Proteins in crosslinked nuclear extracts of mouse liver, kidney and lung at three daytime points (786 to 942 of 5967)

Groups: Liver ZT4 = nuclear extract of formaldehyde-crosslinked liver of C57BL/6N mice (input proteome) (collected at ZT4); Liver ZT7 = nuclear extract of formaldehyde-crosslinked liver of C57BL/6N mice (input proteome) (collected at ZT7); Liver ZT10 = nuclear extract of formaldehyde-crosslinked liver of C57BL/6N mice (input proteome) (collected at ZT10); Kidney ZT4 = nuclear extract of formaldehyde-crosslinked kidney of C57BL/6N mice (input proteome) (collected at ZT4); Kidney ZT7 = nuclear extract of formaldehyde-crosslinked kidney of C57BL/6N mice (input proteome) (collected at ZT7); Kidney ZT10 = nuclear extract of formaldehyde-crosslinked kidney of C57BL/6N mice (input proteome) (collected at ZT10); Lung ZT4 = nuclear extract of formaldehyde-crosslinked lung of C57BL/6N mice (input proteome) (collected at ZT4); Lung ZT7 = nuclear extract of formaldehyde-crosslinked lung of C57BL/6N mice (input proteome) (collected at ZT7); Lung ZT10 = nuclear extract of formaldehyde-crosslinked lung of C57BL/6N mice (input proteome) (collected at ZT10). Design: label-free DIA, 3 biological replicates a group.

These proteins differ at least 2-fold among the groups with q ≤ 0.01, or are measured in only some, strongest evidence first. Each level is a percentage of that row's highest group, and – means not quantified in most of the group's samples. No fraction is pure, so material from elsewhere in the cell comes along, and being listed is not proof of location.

gene	accession	protein_name	Liver ZT4	Liver ZT7	Liver ZT10	Kidney ZT4	Kidney ZT7	Kidney ZT10	Lung ZT4	Lung ZT7	Lung ZT10
Echs1	Q8BH95	Enoyl-CoA hydratase, mitochondrial	87	79	100	65	61	88	19	18	17
Prkar2b	P31324	cAMP-dependent protein kinase type II-beta regulatory subunit	19	10	13	26	16	23	83	99	100
Dcn	P28654	Decorin	6	5	9	57	21	14	100	62	66
Pth1r	P41593	Parathyroid hormone/parathyroid hormone-related peptide receptor	6	7	–	100	63	62	–	–	–
Psph	Q99LS3	Phosphoserine phosphatase	8	15	18	100	86	67	65	86	35
Aco2	Q99KI0	Aconitate hydratase, mitochondrial	27	11	34	58	60	100	21	24	17
Acat1	Q8QZT1	Acetyl-CoA acetyltransferase, mitochondrial	72	29	100	83	81	83	13	18	13
Cyp2b10	P12791	Cytochrome P450 2B10	54	39	63	<1	–	–	91	100	98
H2-Ab1	P14483	H-2 class II histocompatibility antigen, A beta chain	11	8	11	38	26	22	100	88	62
Arhgap25	Q8BYW1	Rho GTPase-activating protein 25	26	23	20	11	16	15	88	89	100
Larp4	Q8BWW4	La-related protein 4	100	88	76	52	67	31	18	12	20
Cenpv	Q9CXS4	Centromere protein V	64	100	61	51	56	45	12	7	16
Col12a1	Q60847	Collagen alpha-1(XII) chain	–	–	–	22	14	8	53	47	100
Itgb4	A2A863	Integrin beta-4	–	–	7	43	42	24	84	68	100
Rgl3	Q3UYI5	Ral guanine nucleotide dissociation stimulator-like 3	57	54	63	93	90	100	15	14	13
Palmd	Q9JHU2	Palmdelphin	100	98	63	16	16	7	66	70	76
Cnn1	Q08091	Calponin-1	–	7	–	26	20	5	96	96	100
Flad1	Q8R123	FAD synthase	94	91	100	72	61	70	19	18	18
Cpox	P36552	Oxygen-dependent coproporphyrinogen-III oxidase, mitochondrial	92	45	100	50	64	35	14	18	12
Etfdh	Q921G7	Electron transfer flavoprotein-ubiquinone oxidoreductase, mitochondrial	80	31	100	23	22	46	10	12	10
Xpnpep1	Q6P1B1	Xaa-Pro aminopeptidase 1	5	6	9	20	19	100	13	24	14
Atp5f1e	P56382	ATP synthase F(1) complex subunit epsilon, mitochondrial	48	14	50	56	36	100	17	20	11
Aspg	A0JNU3	60 kDa lysophospholipase	39	65	100	6	8	5	–	–	–
Esd	Q9R0P3	S-formylglutathione hydrolase	52	40	69	61	53	100	16	18	12
Mrpl27	Q99N92	Large ribosomal subunit protein bL27m	57	30	45	100	48	59	12	10	9
Rbpms2	Q8VC52	RNA-binding protein with multiple splicing 2	86	100	50	82	74	44	9	9	10
Ckb	Q04447	Creatine kinase B-type	11	10	14	18	16	20	89	100	56
Ndufs3	Q9DCT2	NADH dehydrogenase [ubiquinone] iron-sulfur protein 3, mitochondrial	42	11	53	92	62	100	26	27	22
Cyp2a5	P20852	Cytochrome P450 2A5	71	52	100	5	3	5	3	–	–
Gpx1	P11352	Glutathione peroxidase 1	54	47	73	100	63	55	9	11	9
Pxdn	Q3UQ28	Peroxidasin homolog	13	20	8	17	32	18	86	71	100
Prdx4	O08807	Peroxiredoxin-4	90	55	100	14	13	18	29	36	27
Actn2	Q9JI91	Alpha-actinin-2	<1	2	3	6	8	–	100	2	14
Gstm3	P19639	Glutathione S-transferase Mu 3	72	47	100	2	–	–	3	–	–
Hdhd5	Q91WM2	Haloacid dehalogenase-like hydrolase domain-containing 5	100	96	97	64	74	71	15	27	16
Csad	Q9DBE0	Cysteine sulfinic acid decarboxylase	36	15	39	47	60	100	14	28	8
Mapt	P10637	Microtubule-associated protein tau	2	2	4	100	80	34	24	24	21
Sult1c2	Q9D939	Sulfotransferase 1C2	5	7	11	100	74	57	10	–	–
Eng	Q63961	Endoglin	11	13	18	20	19	17	100	92	80
Pabpc4	Q6PHQ9	Polyadenylate-binding protein	76	100	70	33	36	28	14	12	14
Nmi	O35309	N-myc-interactor	81	92	100	17	19	14	54	64	45
Mocs1	Q5RKZ7	Molybdenum cofactor biosynthesis protein 1	87	75	100	18	19	20	14	19	13
Naaladl2	A0A0N4SUJ3	N-acetylated alpha-linked acidic dipeptidase-like 2	100	53	63	12	6	5	9	10	13
Myo5c	E9Q1F5	Myosin VC	–	–	–	7	8	8	78	81	100
Mrps18c	Q8R2L5	Small ribosomal subunit protein bS18m	53	29	52	100	57	61	13	9	8
Icam2	P35330	Intercellular adhesion molecule 2	2	–	–	22	10	8	88	100	55
Phyhd1	Q9DB26	Phytanoyl-CoA dioxygenase domain-containing protein 1	77	84	100	79	67	55	14	19	10
Cacna2d1	O08532	Voltage-dependent calcium channel subunit alpha-2/delta-1	–	–	–	18	9	8	85	100	69
Stim1	P70302	Stromal interaction molecule 1	60	51	53	18	17	20	78	74	100
Akr1b7	P21300	Aldo-keto reductase family 1 member B7	13	9	8	75	50	100	27	26	20
Smtn	Q921U8	Smoothelin	–	7	11	46	60	21	64	65	100
Pdgfra	P26618	Platelet-derived growth factor receptor alpha	6	–	–	14	6	11	80	84	100
Hsd11b1	P50172	11-beta-hydroxysteroid dehydrogenase 1	76	61	100	7	7	11	34	42	32
Poglut3	G5E897	Protein O-glucosyltransferase 3	12	9	10	17	14	15	64	100	69
Abi2	P62484	Abl interactor 2	–	10	–	100	86	45	45	54	69
Cotl1	Q9CQI6	Coactosin-like protein	12	7	14	100	62	80	39	49	23
Them6	Q80ZW2	Protein THEM6	7	9	12	27	15	100	49	47	45
Ddx28	Q9CWT6	Probable ATP-dependent RNA helicase DDX28	–	25	–	78	44	100	–	4	2
Mthfd1	Q922D8	C-1-tetrahydrofolate synthase, cytoplasmic	64	50	100	23	31	49	11	11	9
Pmvk	Q9D1G2	Phosphomevalonate kinase	72	60	100	9	11	15	16	17	9
Alb	P07724	Albumin	11	8	9	50	31	16	82	100	54
Rasgrp2	Q9QUG9	RAS guanyl-releasing protein 2	10	12	12	8	11	12	75	83	100
Pdzk1	Q9JIL4	Na(+)/H(+) exchange regulatory cofactor NHE-RF3	15	8	20	70	78	100	–	16	–
Pctp	P53808	Phosphatidylcholine transfer protein	64	50	100	19	28	13	10	15	7
Chchd7	Q8K2Q5	Coiled-coil-helix-coiled-coil-helix domain-containing protein 7	15	12	12	100	58	38	4	4	4
Fkbp9	Q9Z247	Peptidyl-prolyl cis-trans isomerase FKBP9	13	9	12	53	36	48	62	100	63
Tpm1	P58771	Tropomyosin alpha-1 chain	6	6	4	28	18	6	100	42	56
Pgm2l1	Q8CAA7	Glucose 1,6-bisphosphate synthase	–	5	14	6	8	26	89	100	66
Specc1l	Q2KN98	Cytospin-A	16	20	11	28	34	10	72	61	100
Gdi1	P50396	Rab GDP dissociation inhibitor alpha	16	9	31	41	55	46	91	100	64
Cd38	P56528	ADP-ribosyl cyclase/cyclic ADP-ribose hydrolase 1	20	27	17	39	20	9	97	100	79
Mrpl23	O35972	Large ribosomal subunit protein uL23m	51	30	44	100	51	55	12	12	10
Iyd	Q9DCX8	Iodotyrosine deiodinase 1	49	50	100	21	15	32	3	–	–
Ndufb5	Q9CQH3	NADH dehydrogenase [ubiquinone] 1 beta subcomplex subunit 5, mitochondrial	40	10	49	100	50	92	19	19	16
Mfsd10	Q9D2V8	Major facilitator superfamily domain-containing protein 10	–	7	9	13	11	39	64	100	74
Fmod	P50608	Fibromodulin	–	4	14	22	7	3	100	23	21
Arhgap6	O54834	Rho GTPase-activating protein 6	14	13	17	33	32	25	88	87	100
Ppp1r14a	Q91VC7	Protein phosphatase 1 regulatory subunit 14A	7	5	–	9	8	11	85	100	71
Hs2st1	Q8R3H7	Heparan sulfate 2-O-sulfotransferase 1	16	8	10	17	13	18	83	100	63
Ptgr1	Q91YR9	Prostaglandin reductase 1	8	–	15	25	22	23	85	100	52
Arhgap23	Q69ZH9	Rho GTPase-activating protein 23	19	31	15	11	17	12	90	81	100
Atp5f1c	Q91VR2	ATP synthase F(1) complex subunit gamma, mitochondrial	47	24	57	67	45	100	16	21	11
Itgav	P43406	Integrin alpha-V	12	12	11	47	37	32	86	100	62
Inpp5a	Q7TNC9	Inositol polyphosphate-5-phosphatase A	7	9	–	10	11	25	76	100	71
Lyn	P25911	Tyrosine-protein kinase Lyn	13	17	20	10	13	18	83	82	100
Rab11fip1	Q9D620	Rab11 family-interacting protein 1	20	15	10	36	25	21	86	85	100
Lgals8	Q9JL15	Galectin-8	41	100	73	8	6	10	21	26	29
Arhgap45	Q3TBD2	Rho GTPase-activating protein 45	16	20	18	7	6	10	82	80	100
Mylk3/Mylk4/Mylk2	Q3UIZ8	Myosin light chain kinase 3	6	10	9	13	24	26	100	80	91
Mecr	Q9DCS3	Enoyl-[acyl-carrier-protein] reductase, mitochondrial	59	37	77	93	100	81	22	25	16
Colec12	Q8K4Q8	Collectin-12	12	10	10	12	10	–	92	100	88
Sult5a1	Q91X36	Sulfotransferase	21	100	90	–	–	8	11	10	8
Ltf	P08071	Lactotransferrin	21	8	30	11	11	17	69	100	39
Cbr3	Q8K354	Carbonyl reductase [NADPH] 3	7	10	18	40	17	33	65	100	35
Niban1	Q3UW53	Protein Niban 1	12	11	15	22	26	36	89	100	72
Nmnat3	Q99JR6	Nicotinamide/nicotinic acid mononucleotide adenylyltransferase 3	35	24	27	100	61	65	11	13	10
Pitpnm1	O35954	Membrane-associated phosphatidylinositol transfer protein 1	15	19	6	20	22	33	75	82	100
Flnc	Q8VHX6	Filamin-C	4	3	5	9	10	12	100	18	37
Tmem119	Q8R138	Transmembrane protein 119	–	–	–	22	14	7	82	100	88
Mpv17l	Q99MS3	Mpv17-like protein	–	4	5	28	59	100	–	–	–
Git1	Q68FF6	ARF GTPase-activating protein GIT1	20	17	15	40	46	32	74	68	100
Paox	Q8C0L6	Peroxisomal N(1)-acetyl-spermine/spermidine oxidase	13	14	18	73	69	100	66	86	41
Col1a2	Q01149	Collagen alpha-2(I) chain	3	3	8	12	13	5	40	7	100
Atp6v1c2	Q99L60	V-type proton ATPase subunit C 2	–	–	–	100	69	72	8	8	8
Cyp3a13	Q64464	Cytochrome P450 3A13	45	47	100	–	–	–	2	2	3
Slc43a2	Q8CGA3	Large neutral amino acids transporter small subunit 4	–	4	–	30	45	100	9	13	11
Mia3	Q8BI84	Transport and Golgi organization protein 1 homolog	100	52	51	21	18	11	11	11	12
Rab27a	Q9ERI2	Ras-related protein Rab-27A	10	13	22	26	16	23	74	100	75
Ppa2	Q91VM9	Inorganic pyrophosphatase 2, mitochondrial	21	11	22	100	62	66	12	15	9
Ncald	Q91X97	Neurocalcin-delta	22	16	20	14	11	14	91	100	89
P4ha1	Q60715	Prolyl 4-hydroxylase subunit alpha-1	13	10	9	31	23	28	74	100	67
Serpine2	Q07235	Glia-derived nexin	14	10	–	8	8	7	65	96	100
Eno3	P21550	Beta-enolase	–	18	28	3	3	6	100	36	48
Ear6	Q923L7	Ear6 protein	46	37	20	16	8	15	77	82	100
Pacs1	Q8K212	Phosphofurin acidic cluster sorting protein 1	15	12	11	18	26	34	75	77	100
Hip1	Q8VD75	Huntingtin-interacting protein 1	18	17	12	14	16	15	74	79	100
Sdhd	Q9CXV1	Succinate dehydrogenase [ubiquinone] cytochrome b small subunit, mitochondrial	13	21	16	21	12	100	5	11	4
Plaur	P35456	Urokinase plasminogen activator surface receptor	–	–	–	9	6	–	90	100	58
Slc43a3	A2AVZ9	Equilibrative nucleobase transporter 1	–	9	–	7	5	11	98	100	70
Stk39	Q9Z1W9	STE20/SPS1-related proline-alanine-rich protein kinase	8	10	15	67	86	100	41	27	22
Ifi47	Q61635	GTP-binding protein	33	36	83	10	14	6	84	100	95
Taco1	Q8K0Z7	Translational activator of cytochrome c oxidase 1	100	78	79	93	88	81	17	19	12
Cst3	P21460	Cystatin-C	–	6	10	100	45	37	25	29	22
Npepps	Q11011	Puromycin-sensitive aminopeptidase	15	12	23	30	42	53	72	100	60
Idh3g	P70404	Isocitrate dehydrogenase [NAD] subunit gamma 1, mitochondrial	17	16	23	60	60	100	26	28	17
Pitpnm2	Q6ZPQ6	Membrane-associated phosphatidylinositol transfer protein 2	18	26	22	10	16	12	88	86	100
Rxra	P28700	Retinoic acid receptor RXR-alpha	76	100	56	26	26	32	16	18	16
Myl12a	Q6ZWQ9	Isoform of Q3THE2, Myosin, light chain 12A, regulatory, non-sarcomeric	9	13	7	23	23	7	79	83	100
Ido2	Q8R0V5	Indoleamine 2,3-dioxygenase 2	66	82	100	11	11	11	–	–	–
Septin6	Q9R1T4	Septin-6	18	10	18	42	43	62	100	87	90
Susd2	Q9DBX3	Sushi domain-containing protein 2	9	8	8	100	87	76	11	13	9
Fads1	Q920L1	Acyl-CoA (8-3)-desaturase	57	69	100	3	5	11	6	6	9
Sun1	Q9D666	SUN domain-containing protein 1	12	17	8	38	47	53	59	43	100
Bst2	Q8R2Q8	Bone marrow stromal antigen 2	13	–	12	15	9	6	83	100	63
Stard5	Q9EPQ7	StAR-related lipid transfer protein 5	64	59	82	100	71	43	16	19	7
Lactb	Q9EP89	Serine beta-lactamase-like protein LACTB, mitochondrial	66	100	71	55	95	86	19	24	14
Plcb3	P51432	1-phosphatidylinositol 4,5-bisphosphate phosphodiesterase beta-3	26	17	26	24	21	24	84	89	100
Fabp5	Q05816	Fatty acid-binding protein 5	100	52	98	23	13	8	88	79	44
Mrps9	Q9D7N3	Small ribosomal subunit protein uS9m	75	61	85	100	76	91	18	19	14
Thrsp	Q62264	Thyroid hormone-inducible hepatic protein	58	73	100	30	14	8	13	14	7
Ywhaz	P63101	14-3-3 protein zeta/delta	10	10	13	34	49	24	80	100	56
Nedd4l	Q8CFI0	E3 ubiquitin-protein ligase NEDD4-like	12	30	18	61	47	51	70	90	100
Akr1b8	P45377	Aldose reductase-related protein 2	11	12	22	48	37	100	42	62	30
Septin11	Q8C1B7	Septin-11	18	22	18	29	34	46	90	90	100
Nfix	P70257	Nuclear factor 1 X-type	71	100	66	19	15	16	50	58	67
Gm11992	Q5SS90	Uncharacterized protein C7orf57 homolog	–	–	3	98	100	51	5	–	–
Uchl1	Q9R0P9	Ubiquitin carboxyl-terminal hydrolase isozyme L1	–	–	5	98	100	40	65	72	29
Zfp275	G3X904	Zinc finger protein 275	–	4	–	6	3	4	–	–	100
Ptprm	P28828	Receptor-type tyrosine-protein phosphatase mu	–	–	–	14	10	9	73	88	100
Fars2	Q99M01	Phenylalanine--tRNA ligase, mitochondrial	45	43	54	64	66	100	16	18	13
Acss3	Q14DH7	Acyl-CoA synthetase short-chain family member 3, mitochondrial	68	27	100	13	15	29	6	8	6
Fn1	P11276	Fibronectin	44	48	36	20	29	13	59	49	100
Mrpl14	Q9D1I6	Large ribosomal subunit protein uL14m	74	43	89	90	52	100	16	18	19
F13a1	Q8BH61	Coagulation factor XIII A chain	–	5	9	6	7	13	67	66	100
Rpl29	P47915	Large ribosomal subunit protein eL29	67	100	72	25	32	20	14	12	16
Pdlim3	O70209	PDZ and LIM domain protein 3	–	4	9	41	35	13	100	49	56
Tek	Q02858	Angiopoietin-1 receptor	–	–	–	12	12	11	80	83	100